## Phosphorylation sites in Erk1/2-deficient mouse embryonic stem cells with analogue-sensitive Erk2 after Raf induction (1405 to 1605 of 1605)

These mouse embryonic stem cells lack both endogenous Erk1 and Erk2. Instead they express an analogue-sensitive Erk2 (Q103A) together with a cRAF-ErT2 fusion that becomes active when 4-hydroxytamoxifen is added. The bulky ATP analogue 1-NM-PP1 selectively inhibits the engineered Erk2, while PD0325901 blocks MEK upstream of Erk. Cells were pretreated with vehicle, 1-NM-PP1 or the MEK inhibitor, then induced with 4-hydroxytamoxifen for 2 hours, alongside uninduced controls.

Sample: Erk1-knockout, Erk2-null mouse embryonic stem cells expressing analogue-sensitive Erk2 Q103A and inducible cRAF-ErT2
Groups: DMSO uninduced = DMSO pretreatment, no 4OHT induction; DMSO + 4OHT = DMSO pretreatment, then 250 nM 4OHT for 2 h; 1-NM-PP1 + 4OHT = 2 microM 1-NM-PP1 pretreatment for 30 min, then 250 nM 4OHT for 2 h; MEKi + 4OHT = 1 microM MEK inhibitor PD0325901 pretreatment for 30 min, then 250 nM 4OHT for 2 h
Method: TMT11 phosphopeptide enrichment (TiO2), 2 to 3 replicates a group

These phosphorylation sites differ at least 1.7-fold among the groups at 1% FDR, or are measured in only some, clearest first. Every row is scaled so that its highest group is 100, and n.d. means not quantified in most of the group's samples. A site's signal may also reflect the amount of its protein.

| gene | residue | accession | description | DMSO uninduced | DMSO + 4OHT | 1-NM-PP1 + 4OHT | MEKi + 4OHT |
| --- | --- | --- | --- | --- | --- | --- | --- |
| WWTR1 | S69 | Q9GZV5 | WW domain-containing transcription regulator protein 1 | 100 | 85 | 71 | 47 |
| Alg13 | S440 | Q9D8C3 | UDP-N-acetylglucosamine transferase subunit ALG13 | 65 | 100 | 63 | 56 |
| Nfx1 | S273 | B1AY10 | Transcriptional repressor NF-X1 | 51 | 64 | 76 | 100 |
| Mga | S1452 | A2AWL7 | MAX gene-associated protein | 53 | 51 | 80 | 100 |
| Tjap1 | S516 and/or S518 | Q9DCD5 | Tight junction-associated protein 1 | 50 | 100 | 76 | 88 |
| Erc1 | S17 | Q99MI1 | ELKS/Rab6-interacting/CAST family member 1 | 100 | 53 | 85 | 80 |
| Fignl1 | S374 | Q8BPY9 | Fidgetin-like protein 1 | 100 | 54 | 64 | 67 |
| CNOT1 | S1481 | A5YKK6 | CCR4-NOT transcription complex subunit 1 | 100 | 93 | 64 | 52 |
| Prrc2b | S418 | Q7TPM1 | Protein PRRC2B | 58 | 100 | 72 | 53 |
| Tpd52l2 | S180 | Q9CYZ2 | Tumor protein D54 | 49 | 100 | 96 | 92 |
| Agfg1 | T177 | Q8K2K6 | Arf-GAP domain and FG repeat-containing protein 1 | 79 | 48 | 72 | 100 |
| Wwc1 | S523 | Q5SXA9 | Protein KIBRA | 58 | 100 | 72 | 56 |
| Prp4k | S410 and/or S411 | Q61136 | Serine/threonine-protein kinase PRP4 homolog | 100 | 89 | 66 | 48 |
| Spg11 | S1932 | Q3UHA3 | Spatacsin | 53 | 100 | 58 | 54 |
| Dync1i2 | S81 | O88487 | Cytoplasmic dynein 1 intermediate chain 2 | 57 | 100 | 79 | 58 |
| Champ1 | S497 | Q8K327 | Chromosome alignment-maintaining phosphoprotein 1 | 100 | 63 | 54 | 50 |
| Pdlim7 | S209 | Q3TJD7 | PDZ and LIM domain protein 7 | 56 | 100 | 62 | 50 |
| Adat1 | S191 | Q9JHI2 | tRNA-specific adenosine deaminase 1 | 100 | 99 | 65 | 49 |
| Usp36 | T577 | B1AQJ2 | Ubiquitin carboxyl-terminal hydrolase 36 | 68 | 100 | 61 | 56 |
| Afap1 | S712 | Q80YS6 | Actin filament-associated protein 1 | 100 | 55 | 74 | 79 |
| Shroom3 | S1219 | Q9QXN0 | Protein Shroom3 | 65 | 100 | 79 | 49 |
| Pum2 | S177 | Q80U58 | Pumilio homolog 2 | 51 | 61 | 61 | 100 |
| Rassf7 | S97 | Q9DD19 | Ras association domain-containing protein 7 | 100 | 71 | 65 | 54 |
| Fam110b | S257 | Q8C739 | Protein FAM110B | 100 | 77 | 67 | 49 |
| Casp8ap2 | S1876 | Q9WUF3 | CASP8-associated protein 2 | 57 | 100 | 75 | 62 |
| Abl2 | S621 | Q4JIM5 | Tyrosine-protein kinase ABL2 | 68 | 51 | 70 | 100 |
| Prkcd | T218 | P28867 | Protein kinase C delta type | 100 | 60 | 48 | 58 |
| Kazn | S318 | Q69ZS8 | Kazrin | 100 | 62 | 71 | 50 |
| Osbpl10 | S32 | S4R1M9 | Oxysterol-binding protein-related protein 10 | 88 | 56 | 77 | 100 |
| Foxp4 | S546 | Q9DBY0 | Forkhead box protein P4 | 55 | 100 | 56 | 62 |
| Trim28 | T97 | Q62318 | Transcription intermediary factor 1-beta | 100 | 57 | 48 | 61 |
| Znf106 | S881 | O88466 | Zinc finger protein 106 | 63 | 52 | 62 | 100 |
| Capn15 | S345 and/or S348 | Q9JLG8 | Calpain-15 | 56 | 100 | 56 | 53 |
| Kmt2d | T2596 | Q6PDK2 | Histone-lysine N-methyltransferase 2D | 52 | 100 | 57 | 61 |
| Ticrr | S1074 | Q8BQ33 | Treslin | 54 | 75 | 85 | 100 |
| Usp36 | S75 | B1AQJ2 | Ubiquitin carboxyl-terminal hydrolase 36 | 100 | 78 | 59 | 50 |
| Rfc1 | S250 | P35601 | Replication factor C subunit 1 | 82 | 100 | 97 | 55 |
| Jmy | S714 | Q9QXM1 | Junction-mediating and -regulatory protein | 76 | 100 | 73 | 48 |
| Skt | T1248 | A2AQ25 | Sickle tail protein | 55 | 69 | 74 | 100 |
| Kdm3b | S557 | Q6ZPY7 | Lysine-specific demethylase 3B | 100 | 55 | 74 | 85 |
| Cep131 | S481 | Q62036 | Centrosomal protein of 131 kDa | 79 | 56 | 76 | 100 |
| Plekha7 | S601 | Q3UIL6 | Pleckstrin homology domain-containing family A member 7 | 73 | 100 | 69 | 55 |
| Mib2 | S251 | Q8R516 | E3 ubiquitin-protein ligase MIB2 | 65 | 100 | 57 | 60 |
| Larp1 | S826 | Q6ZQ58 | La-related protein 1 | 68 | 100 | 71 | 49 |
| Nusap1 | T332 and/or S337 | Q9ERH4 | Nucleolar and spindle-associated protein 1 | 54 | 100 | 96 | 97 |
| Aff4 | S831 | Q9ESC8 | AF4/FMR2 family member 4 | 66 | 100 | 62 | 54 |
| Atg2b | S1003 | Q80XK6 | Autophagy-related protein 2 homolog B | 51 | 87 | 92 | 100 |
| Ppp6r1 | T524 | Q7TSI3 | Serine/threonine-protein phosphatase 6 regulatory subunit 1 | 56 | 100 | 72 | 65 |
| Lemd3 | S338 | Q9WU40 | Inner nuclear membrane protein Man1 | 96 | 100 | 71 | 51 |
| Ivns1abp | S326 | Q920Q8 | Influenza virus NS1A-binding protein homolog | 100 | 72 | 72 | 50 |
| Tnks1bp1 | S887 | P58871 | 182 kDa tankyrase-1-binding protein | 54 | 100 | 66 | 75 |
| Cep70 | S23 | Q6IQY5 | Centrosomal protein of 70 kDa | 57 | 100 | 72 | 54 |
| Bclaf3 | S307 | A2AG58 | BCLAF1 and THRAP3 family member 3 | 68 | 100 | 72 | 55 |
| Usp39 | S81 | Q3TIX9 | Ubiquitin carboxyl-terminal hydrolase 39 | 100 | 53 | 59 | 52 |
| Hcfc1 | S6 | Q61191 | Host cell factor 1 | 79 | 100 | 52 | 72 |
| Clasp1 | S558 | Q80TV8 | CLIP-associating protein 1 | 100 | 55 | 87 | 75 |
| Mybbp1a | S1329 | Q7TPV4 | Myb-binding protein 1A | 55 | 100 | 91 | 83 |
| Ndc1 | S434 | Q8VCB1 | Nucleoporin NDC1 | 54 | 100 | 64 | 73 |
| Ptpn21 | S577 | Q62136 | Tyrosine-protein phosphatase non-receptor type 21 | 79 | 52 | 72 | 100 |
| Wnk1 | S2367 | P83741 | Serine/threonine-protein kinase WNK1 | 100 | 50 | 58 | 63 |
| Samd4b | S585 and/or S593 | Q80XS6 | Protein Smaug homolog 2 | 53 | 100 | 66 | 60 |
| Slx9 | S38 | P58468 | Ribosome biogenesis protein SLX9 homolog | 54 | 100 | 65 | 55 |
| Zc3h13 | S907 | E9Q784 | Zinc finger CCCH domain-containing protein 13 | 100 | 84 | 68 | 49 |
| Fam13b | S696 | Q8K2H3 | Protein FAM13B | 76 | 52 | 85 | 100 |
| Ncl | S486 | P09405 | Nucleolin | 96 | 100 | 73 | 49 |
| RNPS1 | S4 | Q15287 | RNA-binding protein with serine-rich domain 1 | 52 | 91 | 98 | 100 |
| Cobl | S332 | Q5NBX1 | Protein cordon-bleu | 64 | 100 | 63 | 55 |
| Nop2 | S584 and/or T588 | Q922K7 | 28S rRNA (cytosine-C(5))-methyltransferase | 57 | 100 | 79 | 92 |
| Nedd4l | S493 | Q8CFI0 | E3 ubiquitin-protein ligase NEDD4-like | 55 | 100 | 81 | 75 |
| Pals2 | S110 | Q9JLB0 | Protein PALS2 | 55 | 100 | 65 | 64 |
| Vrk3 | S115 | Q8K3G5 | Serine/threonine-protein kinase VRK3 | 68 | 55 | 76 | 100 |
| Araf | T181 | P04627 | Serine/threonine-protein kinase A-Raf | 74 | 100 | 86 | 56 |
| Eif2ak4 | S230 | Q9QZ05 | eIF-2-alpha kinase GCN2 | 52 | 49 | 63 | 100 |
| Sema4b | S780 | Q62179 | Semaphorin-4B | 100 | 53 | 74 | 73 |
| NEK9 | T333 | Q8TD19 | Serine/threonine-protein kinase Nek9 | 50 | 100 | 56 | 65 |
| Cbarp | S295 | Q66L44 | Voltage-dependent calcium channel beta subunit-associated regulatory protein | 62 | 54 | 83 | 100 |
| Eif6 | T245 | O55135 | Eukaryotic translation initiation factor 6 | 68 | 51 | 79 | 100 |
| RBM12 | S424 | Q9NTZ6 | RNA-binding protein 12 | 100 | 81 | 74 | 51 |
| Orc1 | S255 | Q9Z1N2 | Origin recognition complex subunit 1 | 100 | 50 | 58 | 55 |
| ARK2N | S69 | Q96B23 | Protein ARK2N | 72 | 100 | 69 | 57 |
| Rc3h2 | T799 and/or S801 | P0C090 | Roquin-2 | 63 | 100 | 89 | 57 |
| Bach1 | S419 | P97302 | Transcription regulator protein BACH1 | 74 | 100 | 64 | 53 |
| Pak1 | S223 | O88643 | Serine/threonine-protein kinase PAK 1 | 57 | 100 | 66 | 69 |
| Camsap3 | S368 | Q80VC9 | Calmodulin-regulated spectrin-associated protein 3 | 54 | 100 | 68 | 67 |
| Marf1 | S715 | Q8BJ34 | Meiosis regulator and mRNA stability factor 1 | 55 | 100 | 59 | 57 |
| MAST4/MAST2 | S288 | O15021 | Microtubule-associated serine/threonine-protein kinase 4 | 56 | 100 | 80 | 68 |
| Pcm1 | S1332 | Q9R0L6 | Pericentriolar material 1 protein | 55 | 100 | 51 | 65 |
| Dapk3 | S306 | O54784 | Death-associated protein kinase 3 | 51 | 51 | 61 | 100 |
| DMAP1 | S458 | Q9NPF5 | DNA methyltransferase 1-associated protein 1 | 100 | 86 | 61 | 51 |
| Irf2bp2 | S438 | E9Q1P8 | Interferon regulatory factor 2-binding protein 2 | 71 | 100 | 54 | 53 |
| Arhgap19 | S468 and/or T476 | Q8BRH3 | Rho GTPase-activating protein 19 | 52 | 77 | 85 | 100 |
| Senp1 | S57 | P59110 | Sentrin-specific protease 1 | 100 | 81 | 71 | 51 |
| Jade3 | S620 | Q6IE82 | Protein Jade-3 | 100 | 74 | 66 | 52 |
| Pxn | S130 | Q8VI36 | Paxillin | 50 | 100 | 73 | 62 |
| Hycc2 | S398 | Q8C729 | Hyccin 2 | 62 | 57 | 75 | 100 |
| Nedd4l | S512 | Q8CFI0 | E3 ubiquitin-protein ligase NEDD4-like | 57 | 53 | 66 | 100 |
| L1td1 | S310 | Q587J6 | LINE-1 type transposase domain-containing protein 1 | 77 | 51 | 76 | 100 |
| Nap1l1 | T62 | P28656 | Nucleosome assembly protein 1-like 1 | 56 | 100 | 55 | 56 |
| Ube2t | S193 | Q9CQ37 | Ubiquitin-conjugating enzyme E2 T | 100 | 56 | 75 | 90 |
| Kif14 | S1290 | L0N7N1 | Kinesin-like protein KIF14 | 52 | 63 | 71 | 100 |
| Eps8l2 | S204 | Q99K30 | Epidermal growth factor receptor kinase substrate 8-like protein 2 | 59 | 100 | 70 | 56 |
| Herc1 | S2721 | E9PZP8 | HECT-type E3 ubiquitin transferase | 74 | 100 | 61 | 57 |
| Thrap3 | S55 | Q569Z6 | Thyroid hormone receptor-associated protein 3 | 100 | 65 | 55 | 51 |
| Srrm2 | T1448 | Q8BTI8 | Serine/arginine repetitive matrix protein 2 | 100 | 93 | 88 | 52 |
| Zc3h13 | S913 | E9Q784 | Zinc finger CCCH domain-containing protein 13 | 100 | 88 | 71 | 52 |
| Ldlrap1 | S14 | Q8C142 | Low density lipoprotein receptor adapter protein 1 | 57 | 100 | 75 | 60 |
| Ctps1 | S562 | P70698 | CTP synthase 1 | 100 | 81 | 67 | 51 |
| Fam169a | S512 | Q5XG69 | Soluble lamin-associated protein of 75 kDa | 60 | 100 | 57 | 52 |
| Tom1 | S462 | O88746 | Target of Myb1 membrane trafficking protein | 53 | 100 | 73 | 75 |
| Srrm2 | T1654 | Q8BTI8 | Serine/arginine repetitive matrix protein 2 | 90 | 54 | 82 | 100 |
| Akt1s1 | T247 | Q9D1F4 | Proline-rich AKT1 substrate 1 | 57 | 100 | 65 | 53 |
| Eif4b | S409 | Q8BGD9 | Eukaryotic translation initiation factor 4B | 100 | 87 | 66 | 55 |
| Nhsl3 | S959 | A2A7S8 | NHS-like protein 3 | 65 | 100 | 66 | 57 |
| Ice1 | S1820 | E9Q286 | Little elongation complex subunit 1 | 100 | 78 | 75 | 52 |
| Phyhipl | S11 | Q8BGT8 | Phytanoyl-CoA hydroxylase-interacting protein-like | 56 | 100 | 85 | 60 |
| Thrap3 | S51 | Q569Z6 | Thyroid hormone receptor-associated protein 3 | 100 | 73 | 57 | 52 |
| Sgta | T82 | Q8BJU0 | Small glutamine-rich tetratricopeptide repeat-containing protein alpha | 100 | 81 | 80 | 51 |
| Whamm | S787 | Q571B6 | WASP homolog-associated protein with actin, membranes and microtubules | 66 | 100 | 76 | 51 |
| Pak2 | S197 | Q8CIN4 | Serine/threonine-protein kinase PAK 2 | 53 | 68 | 73 | 100 |
| Sec16a | S1995 | E9QAT4 | Protein transport protein Sec16A | 61 | 100 | 59 | 56 |
| Znf532 | S297 | Q6NXK2 | Zinc finger protein 532 | 74 | 56 | 77 | 100 |
| Pxn | Y118 | Q8VI36 | Paxillin | 56 | 64 | 89 | 100 |
| Arfgef2 | T244 | A2A5R2 | Brefeldin A-inhibited guanine nucleotide-exchange protein 2 | 63 | 55 | 88 | 100 |
| Rtn4 | S690 | Q99P72 | Reticulon-4 | 54 | 100 | 73 | 80 |
| Agfg1 | S181 | Q8K2K6 | Arf-GAP domain and FG repeat-containing protein 1 | 84 | 52 | 80 | 100 |
| NCK2 | S90 | O43639 | Cytoplasmic protein NCK2 | 61 | 55 | 68 | 100 |
| Znf532 | S293 | Q6NXK2 | Zinc finger protein 532 | 72 | 53 | 75 | 100 |
| Tcea3 | S144 | P23881 | Transcription elongation factor A protein 3 | 100 | 58 | 71 | 57 |
| Scrib | S1209 | Q80U72 | Protein scribble homolog | 54 | 100 | 67 | 58 |
| Kdm1a | S127 | Q6ZQ88 | Lysine-specific histone demethylase 1A | 58 | 54 | 67 | 100 |
| Plekha7 | S482 | Q3UIL6 | Pleckstrin homology domain-containing family A member 7 | 67 | 100 | 79 | 57 |
| Kif1b | T1650 | Q60575 | Kinesin-like protein KIF1B | 80 | 100 | 56 | 56 |
| Brsk1 | S586 | Q5RJI5 | Serine/threonine-protein kinase BRSK1 | 56 | 55 | 79 | 100 |
| Cdc20 | S51 | Q9JJ66 | Cell division cycle protein 20 homolog | 53 | 54 | 68 | 100 |
| Hectd1 | S1575 | Q69ZR2 | E3 ubiquitin-protein ligase HECTD1 | 100 | 57 | 70 | 83 |
| Sympk | S494 | Q80X82 | Symplekin | 53 | 100 | 64 | 63 |
| Hdac6 | S21 | Q9Z2V5 | Protein deacetylase HDAC6 | 56 | 100 | 63 | 61 |
| Sfswap | S841 and/or S843 | Q3USH5 | Splicing factor, suppressor of white-apricot homolog | 100 | 88 | 67 | 58 |
| Prpf38b | S5 | Q80SY5 | Pre-mRNA-splicing factor 38B | 100 | 55 | 82 | 79 |
| Jund | S249 | P15066 | Transcription factor JunD | 75 | 100 | 77 | 56 |
| Wdtc1 | S352 | Q80ZK9 | WD and tetratricopeptide repeats protein 1 | 55 | 100 | 74 | 99 |
| Ppp1r12a | T596 | Q9DBR7 | Protein phosphatase 1 regulatory subunit 12A | 69 | 100 | 68 | 53 |
| Nup35 | S22 | Q8R4R6 | Nucleoporin NUP35 | 57 | 100 | 55 | 54 |
| Wdr3 | S333 | Q8BHB4 | WD repeat-containing protein 3 | 56 | 100 | 62 | 61 |
| Poldip3 | T140 | Q8BG81 | Polymerase delta-interacting protein 3 | 56 | 97 | 93 | 100 |
| Phactr4/Phactr1 | S582 | Q501J7 | Phosphatase and actin regulator 4 | 56 | 70 | 82 | 100 |
| Nfx1 | S126 | B1AY10 | Transcriptional repressor NF-X1 | 100 | 53 | 63 | 62 |
| Ulk1 | S538 | O70405 | Serine/threonine-protein kinase ULK1 | 100 | 57 | 66 | 70 |
| Kmt2c | S113 | Q8BRH4 | Histone-lysine N-methyltransferase 2C | 53 | 100 | 72 | 63 |
| Lrch4 | S513 | Q921G6 | Leucine-rich repeat and calponin homology domain-containing protein 4 | 57 | 100 | 85 | 100 |
| Bend3 | S164 | Q6PAL0 | BEN domain-containing protein 3 | 70 | 100 | 68 | 54 |
| E2f8 | T58 | Q58FA4 | Transcription factor E2F8 | 53 | 83 | 81 | 100 |
| Atxn2l | S407 | Q7TQH0 | Ataxin-2-like protein | 72 | 53 | 66 | 100 |
| Pdcd4 | S457 | Q61823 | Programmed cell death protein 4 | 71 | 100 | 69 | 55 |
| Hdac4 | S465 | Q6NZM9 | Histone deacetylase 4 | 100 | 53 | 70 | 78 |
| Mideas | S988 | E9Q2I4 | Mitotic deacetylase associated SANT domain protein | 88 | 100 | 78 | 53 |
| RAB40C | S268 | Q96S21 | Ras-related protein Rab-40C | 87 | 100 | 68 | 56 |
| Gripap1 | S653 and/or S656 | Q8VD04 | GRIP1-associated protein 1 | 58 | 65 | 69 | 100 |
| Rasgrp2 | S560 | Q9QUG9 | RAS guanyl-releasing protein 2 | 100 | 96 | 74 | 53 |
| Srek1ip1 | T99 | Q4V9W2 | Protein SREK1IP1 | 80 | 100 | 66 | 54 |
| Map4k4 | S621 | P97820 | Mitogen-activated protein kinase kinase kinase kinase 4 | 100 | 75 | 79 | 56 |
| Pum2 | T174 | Q80U58 | Pumilio homolog 2 | 58 | 79 | 64 | 100 |
| Gtf2i | S668 | Q9ESZ8 | General transcription factor II-I | 100 | 80 | 77 | 56 |
| Dock6 | S911 | Q8VDR9 | Dedicator of cytokinesis protein 6 | 57 | 54 | 69 | 100 |
| Bclaf3 | S210 | A2AG58 | BCLAF1 and THRAP3 family member 3 | 74 | 100 | 66 | 55 |
| Nol9 | T91 | Q3TZX8 | Polynucleotide 5'-hydroxyl-kinase NOL9 | 63 | 100 | 59 | 56 |
| Tet2 | S100 | Q4JK59 | Methylcytosine dioxygenase TET2 | 59 | 57 | 77 | 100 |
| Sall1 | S80 | Q9ER74 | Sal-like protein 1 | 54 | 62 | 77 | 100 |
| Ehbp1 | S378 | Q69ZW3 | EH domain-binding protein 1 | 61 | 100 | 62 | 55 |
| Ahctf1 | S1931 | Q8CJF7 | Protein ELYS | 73 | 100 | 69 | 57 |
| Nde1 | S326 | Q9CZA6 | Nuclear distribution protein nudE homolog 1 | 58 | 100 | 82 | 87 |
| Pias1 | S485 | O88907 | E3 SUMO-protein ligase PIAS1 | 80 | 55 | 70 | 100 |
| Srrm1 | S725 | Q52KI8 | Serine/arginine repetitive matrix protein 1 | 100 | 82 | 87 | 57 |
| Tprn | S184 | A2AI08 | Taperin | 79 | 100 | 75 | 56 |
| Ncor2 | S1220 | Q9WU42 | Nuclear receptor corepressor 2 | 100 | 56 | 82 | 75 |
| Gpatch4 | S258 | Q3TFK5 | G patch domain-containing protein 4 | 55 | 55 | 65 | 100 |
| Srrm1 | S731 | Q52KI8 | Serine/arginine repetitive matrix protein 1 | 100 | 81 | 86 | 57 |
| Map1b | S1271 | P14873 | Microtubule-associated protein 1B | 55 | 100 | 68 | 79 |
| Srgap2 | S994 | Q91Z67 | SLIT-ROBO Rho GTPase-activating protein 2 | 55 | 100 | 83 | 69 |
| Slc9a1 | S730 | Q61165 | Sodium/hydrogen exchanger 1 | 56 | 100 | 59 | 62 |
| Ncoa5 | S29 and/or S34 | Q91W39 | Nuclear receptor coactivator 5 | 100 | 82 | 78 | 56 |
| Parva | S19 | Q9EPC1 | Alpha-parvin | 98 | 55 | 93 | 100 |
| Ccsap | S222 | Q8QZT2 | Centriole, cilia and spindle-associated protein | 57 | 100 | 66 | 73 |
| Baiap2l1 | T257 | Q9DBJ3 | BAR/IMD domain-containing adapter protein 2-like 1 | 56 | 60 | 65 | 100 |
| Lmnb1 | S405 | P14733 | Lamin-B1 | 100 | 57 | 60 | 65 |
| Dnm1 | S774 | P39053 | Dynamin-1 | 100 | 81 | 83 | 56 |
| Zic5 | S559 | Q7TQ40 | Zinc finger protein ZIC 5 | 61 | 100 | 56 | 63 |
| Eif4g3 | S470 | Q80XI3 | Eukaryotic translation initiation factor 4 gamma 3 | 67 | 57 | 71 | 100 |
| Brca2 | S2048 | P97929 | Breast cancer type 2 susceptibility protein homolog | 72 | 100 | 70 | 57 |
| Snta1 | S187 | Q61234 | Alpha-1-syntrophin | 63 | 100 | 74 | 57 |
| Shroom2 | T137 | A2ALU4 | Protein Shroom2 | 57 | 100 | 63 | 64 |
| Anln | S182 | Q8K298 | Anillin | 56 | 62 | 79 | 100 |
| Phldb2 | S465 | Q8K1N2 | Pleckstrin homology-like domain family B member 2 | 64 | 100 | 89 | 57 |
| Srrm1 | S733 | Q52KI8 | Serine/arginine repetitive matrix protein 1 | 100 | 84 | 89 | 57 |
| MAPK1 | T190 | P28482 | Mitogen-activated protein kinase 1 | 100 | 70 | 56 | 62 |
| Uimc1 | S402 | Q5U5Q9 | BRCA1-A complex subunit RAP80 | 69 | 57 | 81 | 100 |
| Tbc1d31 | T360 | Q6NXY1 | TBC1 domain family member 31 | 56 | 63 | 76 | 100 |
| Mybbp1a | T1256 | Q7TPV4 | Myb-binding protein 1A | 57 | 60 | 61 | 100 |
| Stk10 | S437 | O55098 | Serine/threonine-protein kinase 10 | 57 | 100 | 81 | 85 |
| Tomm34 | S186 | Q9CYG7 | Mitochondrial import receptor subunit TOM34 | 88 | 100 | 64 | 57 |
| Map4k4 | T617 | P97820 | Mitogen-activated protein kinase kinase kinase kinase 4 | 100 | 57 | 71 | 58 |